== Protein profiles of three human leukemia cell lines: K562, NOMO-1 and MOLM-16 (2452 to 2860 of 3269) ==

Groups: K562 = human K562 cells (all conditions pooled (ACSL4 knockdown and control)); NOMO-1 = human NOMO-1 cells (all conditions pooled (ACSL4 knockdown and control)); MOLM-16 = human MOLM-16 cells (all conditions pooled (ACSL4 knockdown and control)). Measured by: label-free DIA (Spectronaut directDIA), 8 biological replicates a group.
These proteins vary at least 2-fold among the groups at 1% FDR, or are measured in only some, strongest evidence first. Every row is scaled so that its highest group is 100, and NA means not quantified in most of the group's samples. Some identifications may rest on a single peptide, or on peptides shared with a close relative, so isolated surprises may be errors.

gene,protein_name,K562,NOMO-1,MOLM-16
RBPMS2,RNA-binding protein with multiple splicing 2,NA,23,100
TIMM17B,Mitochondrial import inner membrane translocase subunit Tim17-B,51,100,34
ALG5,Dolichyl-phosphate beta-glucosyltransferase,53,100,39
CYBC1,Cytochrome b-245 chaperone 1,43,76,100
NUCB1,Nucleobindin-1,56,100,18
RPS6KA5,Ribosomal protein S6 kinase alpha-5,43,100,73
GNL3L,Guanine nucleotide-binding protein-like 3-like protein,90,49,100
RRM2,Ribonucleoside-diphosphate reductase subunit M2,100,57,47
ACBD6,Acyl-CoA-binding domain-containing protein 6,100,56,48
SPN,Leukosialin,41,100,80
PPFIBP1,Liprin-beta-1,63,43,100
RBM23,Probable RNA-binding protein 23,41,89,100
RCN2,Reticulocalbin-2,73,41,100
CCPG1,Cell cycle progression protein 1,52,100,18
ZNF654,Zinc finger protein 654,47,100,49
TRMT61B,"tRNA (adenine(58)-N(1))-methyltransferase, mitochondrial",94,43,100
SLC1A5,Neutral amino acid transporter B(0),100,50,50
STT3B,Dolichyl-diphosphooligosaccharide--protein glycosyltransferase subunit STT3B,46,100,60
SMPD2,Sphingomyelin phosphodiesterase 2,51,100,43
IRF2BPL,Probable E3 ubiquitin-protein ligase IRF2BPL,100,41,90
SETD7,Histone-lysine N-methyltransferase SETD7,43,100,63
PFN3,Profilin-3,36,100,76
TRMT11,tRNA (guanine(10)-N(2))-methyltransferase TRMT11,96,100,45
LIN54,Protein lin-54 homolog,49,100,53
FBXW11,F-box/WD repeat-containing protein 11,67,100,32
PIK3C2A,Phosphatidylinositol 4-phosphate 3-kinase C2 domain-containing subunit alpha,100,87,44
XPA,DNA repair protein complementing XP-A cells,100,54,39
TSPAN13,Tetraspanin-13,100,24,65
FBXW5,F-box/WD repeat-containing protein 5,26,100,NA
LLPH,Protein LLP homolog,100,47,27
HHLA2,HERV-H LTR-associating protein 2,18,100,NA
GOLPH3,Golgi phosphoprotein 3,46,100,68
TRIM71,E3 ubiquitin-protein ligase TRIM71,75,100,27
USP40,Ubiquitin carboxyl-terminal hydrolase 40,45,100,46
HSD17B7,3-keto-steroid reductase/17-beta-hydroxysteroid dehydrogenase 7,83,100,44
PRDX6,Peroxiredoxin-6,100,39,36
MAP3K11,Mitogen-activated protein kinase kinase kinase 11,45,50,100
TKTL1,Transketolase-like protein 1,16,100,27
NUBPL,Iron-sulfur cluster transfer protein NUBPL,61,100,23
TMPPE,Transmembrane protein with metallophosphoesterase domain,48,100,68
TET2,Methylcytosine dioxygenase TET2,45,100,32
IFT172,Intraflagellar transport protein 172 homolog,28,100,48
PRR14,Proline-rich protein 14,51,100,29
CRACR2A,EF-hand calcium-binding domain-containing protein 4B,46,100,68
TTC5,Tetratricopeptide repeat protein 5,50,75,100
CUL7,Cullin-7,42,79,100
MAGED1,Melanoma-associated antigen D1,14,27,100
ARMC10,Armadillo repeat-containing protein 10,94,50,100
PSMD10,26S proteasome non-ATPase regulatory subunit 10,100,48,66
ZNF823,Zinc finger protein 823,14,NA,100
OXNAD1,Oxidoreductase NAD-binding domain-containing protein 1,100,49,59
FOXP1,Forkhead box protein P1,46,73,100
SLC52A2,"Solute carrier family 52, riboflavin transporter, member 2",100,37,45
ZNF776,Zinc finger protein 776,29,31,100
STK32C,Serine/threonine-protein kinase 32C,20,100,47
TMEM161A,Transmembrane protein 161A,100,45,44
ILK,Scaffold protein ILK,38,77,100
STEEP1,STING ER exit protein,100,47,55
METTL2B,tRNA N(3)-cytidine methyltransferase METTL2B,100,43,47
L1RE1,LINE-1 retrotransposable element ORF1 protein,100,34,33
ARF6,ADP-ribosylation factor 6,47,100,66
AIF1,Allograft inflammatory factor 1,24,100,NA
THAP4,Peroxynitrite isomerase THAP4,49,60,100
DNAH17,Dynein axonemal heavy chain 17,28,59,100
SLC38A9,Neutral amino acid transporter 9,84,100,32
C1orf174,UPF0688 protein C1orf174,56,46,100
HECA,Headcase protein homolog,36,100,46
CCDC8,Coiled-coil domain-containing protein 8,100,NA,34
HEXIM1,Protein HEXIM1,100,46,67
MOCS1,Molybdenum cofactor biosynthesis protein 1,27,NA,100
NDUFB5,"NADH dehydrogenase [ubiquinone] 1 beta subcomplex subunit 5, mitochondrial",47,100,38
SLC11A2,Natural resistance-associated macrophage protein 2,87,32,100
ROBO1,Roundabout homolog 1,38,30,100
DOT1L,"Histone-lysine N-methyltransferase, H3 lysine-79 specific",100,97,37
LAMC1,Laminin subunit gamma-1,39,98,100
UBFD1,Ubiquitin domain-containing protein UBFD1,54,43,100
COMMD3,COMM domain-containing protein 3,44,44,100
NF2,Merlin,26,100,76
HPCAL1,Hippocalcin-like protein 1,27,100,28
BCAT1,"Branched-chain-amino-acid aminotransferase, cytosolic",100,46,91
DHRS13,Dehydrogenase/reductase SDR family member 13,100,39,69
MTERF4,"Transcription termination factor 4, mitochondrial",58,100,47
SLC5A6,Sodium-dependent multivitamin transporter,100,49,63
TMA16,Translation machinery-associated protein 16,58,100,48
CERS1,Ceramide synthase 1,NA,100,26
FUNDC1,FUN14 domain-containing protein 1,100,50,48
SLC29A3,Equilibrative nucleoside transporter 3,58,100,42
KCNK5,Potassium channel subfamily K member 5,18,NA,100
RGS12,Regulator of G-protein signaling 12,61,100,30
HRC,Sarcoplasmic reticulum histidine-rich calcium-binding protein,100,29,NA
ZNF460,Zinc finger protein 460,37,51,100
TMEM68,DGAT1/2-independent enzyme synthesizing storage lipids,54,100,47
NIPSNAP3A,Protein NipSnap homolog 3A,42,100,85
CD151,CD151 antigen,33,29,100
PLEKHF2,Pleckstrin homology domain-containing family F member 2,93,100,50
PAXIP1,PAX-interacting protein 1,96,49,100
WT1,Wilms tumor protein,55,22,100
GYG2,Glycogenin-2,22,100,21
RUFY1,RUN and FYVE domain-containing protein 1,49,88,100
DYNC2I2,Cytoplasmic dynein 2 intermediate chain 2,100,39,68
ZNF708,Zinc finger protein 708,40,29,100
PRELID1,"PRELI domain-containing protein 1, mitochondrial",27,100,15
MTAP,S-methyl-5'-thioadenosine phosphorylase,19,NA,100
TAX1BP3,Tax1-binding protein 3,34,100,45
KIF21A,Kinesin-like protein KIF21A,100,70,22
MUTYH,Adenine DNA glycosylase,51,41,100
MPST,3-mercaptopyruvate sulfurtransferase,62,46,100
FMNL2,Formin-like protein 2,37,100,65
ARNT,Aryl hydrocarbon receptor nuclear translocator,61,100,44
GCC1,GRIP and coiled-coil domain-containing protein 1,100,43,99
MACROD1,ADP-ribose glycohydrolase MACROD1,40,49,100
TES,Testin,88,40,100
CSMD1,CUB and sushi domain-containing protein 1,100,28,39
CD81,CD81 antigen,32,100,25
PEX3,Peroxisomal biogenesis factor 3,45,92,100
RAB12,Ras-related protein Rab-12,100,59,48
CAMKMT,Calmodulin-lysine N-methyltransferase,58,100,47
POLR3F,DNA-directed RNA polymerase III subunit RPC6,100,41,63
SSR4,Translocon-associated protein subunit delta,50,100,57
SGK3,Serine/threonine-protein kinase Sgk3,46,100,43
GTF3A,Transcription factor IIIA,28,100,42
SPINDOC,Spindlin interactor and repressor of chromatin-binding protein,43,40,100
RFTN1,Raftlin,54,100,35
VAT1L,Synaptic vesicle membrane protein VAT-1 homolog-like,19,100,16
FES,Tyrosine-protein kinase Fes/Fps,39,56,100
ZNF121,Zinc finger protein 121,32,22,100
UTP11,Probable U3 small nucleolar RNA-associated protein 11,100,47,48
DSG2,Desmoglein-2,100,57,47
MAP4K1,Mitogen-activated protein kinase kinase kinase kinase 1,NA,100,36
ATP9B,Probable phospholipid-transporting ATPase IIB,43,100,98
NFAT5,Nuclear factor of activated T-cells 5,100,46,48
KRAS,GTPase KRas,39,100,38
BCL7B,B-cell CLL/lymphoma 7 protein family member B,43,83,100
ZBTB7B,Zinc finger and BTB domain-containing protein 7B,100,56,32
CLPP,"ATP-dependent Clp protease proteolytic subunit, mitochondrial",85,100,49
CENPO,Centromere protein O,100,61,38
USP42,Ubiquitin carboxyl-terminal hydrolase 42,100,65,43
RPGR,X-linked retinitis pigmentosa GTPase regulator,NA,100,32
HDDC3,"Guanosine-3',5'-bis(diphosphate) 3'-pyrophosphohydrolase MESH1",100,35,45
CNTNAP4,Contactin-associated protein-like 4,100,51,35
ZDHHC13,Palmitoyltransferase ZDHHC13,30,100,41
SHROOM1,Protein Shroom1,100,26,NA
FBXL12,F-box/LRR-repeat protein 12,57,47,100
HCCS,Holocytochrome c-type synthase,100,73,43
DHRSX,Polyprenol dehydrogenase,40,100,56
RHOA,Transforming protein RhoA,38,100,60
TXNDC16,Thioredoxin domain-containing protein 16,48,52,100
KLHL36,Kelch-like protein 36,50,100,39
CIRBP,Cold-inducible RNA-binding protein,81,100,48
TNRC6B,Trinucleotide repeat-containing gene 6B protein,100,93,44
ABI2,Abl interactor 2,64,47,100
OGFOD3,2-oxoglutarate and iron-dependent oxygenase domain-containing protein 3,48,100,77
AHCYL2,Adenosylhomocysteinase 3,50,55,100
ADPGK,ADP-dependent glucokinase,47,100,70
R3HDM4,R3H domain-containing protein 4,100,NA,25
CRIP1,Cysteine-rich protein 1,NA,100,21
COLGALT2,Procollagen galactosyltransferase 2,100,NA,44
ARL5B,ADP-ribosylation factor-like protein 5B,100,27,68
L3MBTL3,Lethal(3)malignant brain tumor-like protein 3,99,36,100
GEN1,Flap endonuclease GEN homolog 1,100,68,45
NSL1,Kinetochore-associated protein NSL1 homolog,100,48,78
ARHGAP11A,Rho GTPase-activating protein 11A,44,58,100
BCL2L11,Bcl-2-like protein 11,47,33,100
MIS18BP1,Mis18-binding protein 1,39,100,39
NXT1,NTF2-related export protein 1,100,62,36
ARK2N,Protein ARK2N,100,48,44
NUDT12,NAD-capped RNA hydrolase NUDT12,86,100,29
TMEM102,Transmembrane protein 102,57,100,44
TMSB4X,Thymosin beta-4,37,100,28
ZDHHC20,Palmitoyltransferase ZDHHC20,32,100,81
DTWD1,tRNA-uridine aminocarboxypropyltransferase 1,100,36,40
DAXX,Death domain-associated protein 6,100,47,51
SFR1,Swi5-dependent recombination DNA repair protein 1 homolog,100,23,64
TUBB6,Tubulin beta-6 chain,100,62,43
RINL,Ras and Rab interactor-like protein,100,49,75
TMEM35B,Transmembrane protein 35B,46,67,100
RNFT1,E3 ubiquitin-protein ligase RNFT1,28,100,75
TMEM168,Transmembrane protein 168,100,28,59
HECTD4,Probable E3 ubiquitin-protein ligase HECTD4,87,50,100
BCAR1,Breast cancer anti-estrogen resistance protein 1,100,76,40
COMMD5,COMM domain-containing protein 5,56,100,42
GGCX,Vitamin K-dependent gamma-carboxylase,100,49,56
PDK2,"[Pyruvate dehydrogenase (acetyl-transferring)] kinase isozyme 2, mitochondrial",NA,100,43
ARHGAP30,Rho GTPase-activating protein 30,NA,100,39
SIRPA,Tyrosine-protein phosphatase non-receptor type substrate 1,20,100,NA
RILPL1,RILP-like protein 1,100,NA,33
ENSEMBL:ENSBTAP00000014147,taurus) 12 kDa protein,32,100,56
MAPRE1,Microtubule-associated protein RP/EB family member 1,100,47,75
GGACT,Gamma-glutamylaminecyclotransferase,48,100,40
TPGS1,Tubulin polyglutamylase complex subunit 1,100,32,70
PTPRF,Receptor-type tyrosine-protein phosphatase F,100,44,29
PRDM2,PR domain zinc finger protein 2,100,37,63
SATB1,DNA-binding protein SATB1,17,100,11
COQ8B,"Atypical kinase COQ8B, mitochondrial",63,47,100
COX16,"Cytochrome c oxidase assembly protein COX16 homolog, mitochondrial",26,75,100
E4F1,Transcription factor E4F1,100,59,44
GPRIN1,G protein-regulated inducer of neurite outgrowth 1,100,19,NA
RGS14,Regulator of G-protein signaling 14,39,100,34
ALAS1,"5-aminolevulinate synthase, non-specific, mitochondrial",44,100,36
EIF3J,Eukaryotic translation initiation factor 3 subunit J,100,46,62
CCP110,Centriolar coiled-coil protein of 110 kDa,56,100,43
PDE4A,"3',5'-cyclic-AMP phosphodiesterase 4A",39,NA,100
LIPE,Hormone-sensitive lipase,NA,31,100
SEPSECS,O-phosphoseryl-tRNA(Sec) selenium transferase,100,94,30
TTC33,Tetratricopeptide repeat protein 33,43,100,88
TSNAX,Translin-associated protein X,87,100,50
MNDA,Myeloid cell nuclear differentiation antigen,NA,100,32
PI4K2B,Phosphatidylinositol 4-kinase type 2-beta,52,100,39
MTIF3,"Translation initiation factor IF-3, mitochondrial",37,100,40
STAR,"Steroidogenic acute regulatory protein, mitochondrial",100,91,40
KDSR,3-ketodihydrosphingosine reductase,71,100,49
CCDC85C,Coiled-coil domain-containing protein 85C,52,39,100
TMCO4,Transmembrane and coiled-coil domain-containing protein 4,38,55,100
UGGT2,UDP-glucose:glycoprotein glucosyltransferase 2,34,100,21
FADS1,Acyl-CoA (8-3)-desaturase,83,100,49
CRPPA,D-ribitol-5-phosphate cytidylyltransferase,90,28,100
RAB37,Ras-related protein Rab-37,NA,44,100
INTS9,Integrator complex subunit 9,74,49,100
TRUB2,"Pseudouridylate synthase TRUB2, mitochondrial",100,100,47
TRIM41,E3 ubiquitin-protein ligase TRIM41,72,100,43
PAWR,PRKC apoptosis WT1 regulator protein,100,26,NA
CD68,Macrosialin,23,100,NA
GSTM4,Glutathione S-transferase Mu 4,28,34,100
NDUFAF6,"NADH dehydrogenase (ubiquinone) complex I, assembly factor 6",100,48,93
ENSEMBL:ENSBTAP00000032840,"taurus) similar to apolipoprotein B, partial",38,100,82
TRDMT1,tRNA (cytosine(38)-C(5))-methyltransferase,75,29,100
ELAC1,Zinc phosphodiesterase ELAC protein 1,44,100,57
PLAA,Phospholipase A-2-activating protein,92,34,100
FLYWCH2,FLYWCH family member 2,47,91,100
MCRIP2,MAPK regulated corepressor interacting protein 2,74,100,44
ZNF761,Zinc finger protein 761,43,57,100
SUOX,"Sulfite oxidase, mitochondrial",100,42,54
SLC25A33,Solute carrier family 25 member 33,100,43,96
IFI30,Gamma-interferon-inducible lysosomal thiol reductase,35,100,29
SPINT1,Kunitz-type protease inhibitor 1,68,29,100
RAB3IP,Rab-3A-interacting protein,100,59,43
BCAP31,B-cell receptor-associated protein 31,87,46,100
LYL1,Protein lyl-1,76,25,100
RP9,Retinitis pigmentosa 9 protein,100,68,42
TMTC3,Protein O-mannosyl-transferase TMTC3,100,74,33
SCRN1,Secernin-1,NA,100,23
ARL6IP4,ADP-ribosylation factor-like protein 6-interacting protein 4,100,75,38
MYEF2,Myelin expression factor 2,43,45,100
PIN1,Peptidyl-prolyl cis-trans isomerase NIMA-interacting 1,34,32,100
CERS6,Ceramide synthase 6,50,100,51
LUC7L2,Putative RNA-binding protein Luc7-like 2,100,46,74
C1orf159,Uncharacterized protein C1orf159,100,35,76
AREL1,Apoptosis-resistant E3 ubiquitin protein ligase 1,49,45,100
PSEN2,Presenilin-2,67,22,100
CENPP,Centromere protein P,100,83,40
FHIP1B,FHF complex subunit HOOK-interacting protein 1B,100,87,45
TMED9,Transmembrane emp24 domain-containing protein 9,45,100,55
CLCN5,H(+)/Cl(-) exchange transporter 5,63,44,100
SDR39U1,Epimerase family protein SDR39U1,46,92,100
SELENOS,Selenoprotein S,81,40,100
SLC9A1,Sodium/hydrogen exchanger 1,70,43,100
PXN,Paxillin,92,100,26
GDPGP1,GDP-D-glucose phosphorylase 1,67,50,100
CENATAC,Centrosomal AT-AC splicing factor,38,40,100
UBE2J2,Ubiquitin-conjugating enzyme E2 J2,69,33,100
YIPF6,Protein YIPF6,54,46,100
DDAH2,Putative hydrolase DDAH2,49,56,100
MFSD6,Major facilitator superfamily domain-containing protein 6,100,24,NA
DNASE2,Deoxyribonuclease-2-alpha,100,21,NA
SUB1,Activated RNA polymerase II transcriptional coactivator p15,68,100,43
CCDC88B,Coiled-coil domain-containing protein 88B,35,100,52
XYLT2,Xylosyltransferase 2,38,100,69
TMEM242,Transmembrane protein 242,77,100,40
RELB,Transcription factor RelB,NA,36,100
SNX19,Sorting nexin-19,100,44,40
SMAD4,Mothers against decapentaplegic homolog 4,100,60,50
CAND2,Cullin-associated NEDD8-dissociated protein 2,100,18,19
CDCA7,Cell division cycle-associated protein 7,73,100,49
NLRC3,NLR family CARD domain-containing protein 3,NA,100,44
TP53INP2,Tumor protein p53-inducible nuclear protein 2,36,38,100
GNG5,Guanine nucleotide-binding protein G(I)/G(S)/G(O) subunit gamma-5,39,62,100
NAP1L1,Nucleosome assembly protein 1-like 1,100,58,49
SLC25A28,Mitoferrin-2,43,100,71
NES,Nestin,100,33,NA
TASOR2,Protein TASOR 2,100,67,47
TTC21A,Tetratricopeptide repeat protein 21A,100,28,35
MCUB,"Calcium uniporter regulatory subunit MCUb, mitochondrial",59,50,100
NECAP1,Adaptin ear-binding coat-associated protein 1,84,49,100
PGAM1,Phosphoglycerate mutase 1,42,100,63
RAB44,Ras-related protein Rab-44,27,100,26
SERF2,Small EDRK-rich factor 2,45,59,100
BCL2L1,Bcl-2-like protein 1,100,NA,23
NFXL1,NF-X1-type zinc finger protein NFXL1,78,100,35
NCKAP5L,Nck-associated protein 5-like,84,37,100
HBQ1,Hemoglobin subunit theta-1,100,NA,20
SASH3,SAM and SH3 domain-containing protein 3,NA,100,10
POFUT1,GDP-fucose protein O-fucosyltransferase 1,60,48,100
HGF,Hepatocyte growth factor,21,100,14
ICE2,Little elongation complex subunit 2,100,48,69
STK11,Serine/threonine-protein kinase STK11,100,47,81
FBXW9,F-box/WD repeat-containing protein 9,80,100,48
KBTBD6/KBTBD7,Kelch repeat and BTB domain-containing protein 6,100,75,22
PNPLA2,Patatin-like phospholipase domain-containing protein 2,82,100,45
MAGEB2,Melanoma-associated antigen B2,100,NA,11
SKA3,Spindle and kinetochore-associated protein 3,100,61,47
CAMK1,Calcium/calmodulin-dependent protein kinase type 1,23,100,NA
ILRUN,Protein ILRUN,100,50,47
TPST2,Protein-tyrosine sulfotransferase 2,100,47,73
MANEA,"Glycoprotein endo-alpha-1,2-mannosidase",48,100,28
SQOR,"Sulfide:quinone oxidoreductase, mitochondrial",34,100,17
PDP2,"[Pyruvate dehydrogenase [acetyl-transferring]]-phosphatase 2, mitochondrial",43,100,NA
SENP5,Sentrin-specific protease 5,87,100,47
PCDH11X/PCDH11Y,Protocadherin-11 X-linked,37,100,67
FEM1B,Protein fem-1 homolog B,100,49,69
SOD2,"Superoxide dismutase [Mn], mitochondrial",41,54,100
CDC42BPG,Serine/threonine-protein kinase MRCK gamma,100,NA,27
RPL26L1,Ribosomal protein uL24-like,100,57,43
BARD1,BRCA1-associated RING domain protein 1,70,100,49
SNX24,Sorting nexin-24,100,62,46
BRAP,BRCA1-associated protein,79,48,100
CPS1,"Carbamoyl-phosphate synthase [ammonia], mitochondrial",100,46,34
MIB2,E3 ubiquitin-protein ligase MIB2,56,24,100
PANX1,Pannexin-1,100,67,43
TEAD1,Transcriptional enhancer factor TEF-1,100,29,42
NEK6,Serine/threonine-protein kinase Nek6,33,100,NA
RWDD3,RWD domain-containing protein 3,53,25,100
BRAF,Serine/threonine-protein kinase B-raf,100,44,84
TIMP1,Metalloproteinase inhibitor 1,100,48,90
USP22,Ubiquitin carboxyl-terminal hydrolase 22,47,70,100
MGST1,Microsomal glutathione S-transferase 1,41,100,NA
ARL2BP,ADP-ribosylation factor-like protein 2-binding protein,59,30,100
ITM2C,Integral membrane protein 2C,46,100,NA
TSPOAP1,Peripheral-type benzodiazepine receptor-associated protein 1,55,100,47
MAGT1,Dolichyl-diphosphooligosaccharide--protein glycosyltransferase subunit MAGT1,46,100,69
ACTR1B,Beta-centractin,45,72,100
TMEM39B,Transmembrane protein 39B,40,35,100
BAHCC1,BAH and coiled-coil domain-containing protein 1,61,100,26
HMOX1,Heme oxygenase 1,NA,40,100
ANKIB1,Ankyrin repeat and IBR domain-containing protein 1,NA,36,100
FCHSD2,F-BAR and double SH3 domains protein 2,38,40,100
ELOVL1,Very long chain fatty acid elongase 1,49,41,100
IPMK,Inositol polyphosphate multikinase,44,41,100
TMEM41A,Transmembrane protein 41A,100,78,45
RAB34,Ras-related protein Rab-34,NA,100,35
HIVEP2,Transcription factor HIVEP2,35,NA,100
MLXIP,MLX-interacting protein,100,36,82
RNF6,E3 ubiquitin-protein ligase RNF6,29,NA,100
OBI1,ORC ubiquitin ligase 1,50,100,56
TRMT2B,tRNA (uracil-5-)-methyltransferase homolog B,100,55,42
VHL,von Hippel-Lindau disease tumor suppressor,38,66,100
ABHD17A,Alpha/beta hydrolase domain-containing protein 17A,53,100,42
SLC39A1,Zinc transporter ZIP1,100,24,67
ZBTB40,Zinc finger and BTB domain-containing protein 40,47,52,100
NT5C3B,7-methylguanosine phosphate-specific 5'-nucleotidase,100,41,41
HEATR6,HEAT repeat-containing protein 6,62,46,100
C8orf34,Uncharacterized protein C8orf34,82,31,100
LPIN2,Phosphatidate phosphatase LPIN2,50,37,100
PIP4P2,"Type 2 phosphatidylinositol 4,5-bisphosphate 4-phosphatase",45,100,87
ANGEL1,Protein angel homolog 1,37,41,100
TPK1,Thiamine pyrophosphokinase 1,39,51,100
LYPLA1,Acyl-protein thioesterase 1,77,100,45
ZYX,Zyxin,31,52,100
PEX7,Peroxisomal targeting signal 2 receptor,62,48,100
NFIX,Nuclear factor 1 X-type,60,49,100
CCNDBP1,Cyclin-D1-binding protein 1,100,38,96
CRYBG1,Beta/gamma crystallin domain-containing protein 1,58,100,30
SSH2,Protein phosphatase Slingshot homolog 2,53,100,34
MMS22L,Protein MMS22-like,100,100,47
CST3,Cystatin-C,100,81,32
ALCAM,CD166 antigen,100,24,40
FBXL6,F-box/LRR-repeat protein 6,42,100,39
SYS1,Protein SYS1 homolog,42,100,95
SCARB2,Lysosome membrane protein 2,42,100,71
TUBB1,Tubulin beta-1 chain,28,29,100
ATXN3,Ataxin-3,36,77,100
RBM3,RNA-binding protein 3,40,100,58
ARL13B,ADP-ribosylation factor-like protein 13B,31,60,100
ZNF580,Zinc finger protein 580,47,34,100
ARMC5,Armadillo repeat-containing protein 5,47,62,100
SERPINB8,Serpin B8,65,100,45
ZCCHC9,Zinc finger CCHC domain-containing protein 9,100,92,49
HROB,Homologous recombination OB-fold protein,100,44,45
ZNF526,Zinc finger protein 526,100,46,68
CMTM6,CKLF-like MARVEL transmembrane domain-containing protein 6,31,100,34
FADS2,Acyl-CoA 6-desaturase,40,56,100
XK,Endoplasmic reticulum membrane adapter protein XK,37,NA,100
PECR,Peroxisomal trans-2-enoyl-CoA reductase,NA,100,37
FAM204A,Protein FAM204A,40,100,88
TBCA,Tubulin-specific chaperone A,100,98,49
FNIP1,Folliculin-interacting protein 1,100,51,36
AMER1,APC membrane recruitment protein 1,32,33,100
HACE1,E3 ubiquitin-protein ligase HACE1,40,100,84
IQSEC2,IQ motif and SEC7 domain-containing protein 2,100,26,51
FAM98B,Protein FAM98B,64,44,100
PRAME,Melanoma antigen preferentially expressed in tumors,100,12,15
TMED3,Transmembrane emp24 domain-containing protein 3,41,100,67
NFIC,Nuclear factor 1 C-type,100,67,50
YDJC,Carbohydrate deacetylase,100,27,NA
HNRNPUL2,Heterogeneous nuclear ribonucleoprotein U-like protein 2,49,64,100
ALG13,UDP-N-acetylglucosamine transferase subunit ALG13,100,34,89
SERPINB6,Serpin B6,81,43,100
VMA22,Vacuolar ATPase assembly protein VMA22,90,46,100
OPLAH,5-oxoprolinase,100,45,25
TMX4,Thioredoxin-related transmembrane protein 4,44,100,79
ARL8B,ADP-ribosylation factor-like protein 8B,59,100,36
NTHL1,Endonuclease III-like protein 1,77,35,100
PLSCR1,Phospholipid scramblase 1,43,78,100
ATG4C,Cysteine protease ATG4C,72,49,100
AKT1S1,Proline-rich AKT1 substrate 1,100,36,70
ADARB1,Double-stranded RNA-specific editase 1,37,68,100
ZMYND11,Zinc finger MYND domain-containing protein 11,47,23,100
POC1A,POC1 centriolar protein homolog A,34,100,62
CTNNAL1,Alpha-catulin,100,46,92
ORAI1,Calcium release-activated calcium channel protein 1,39,55,100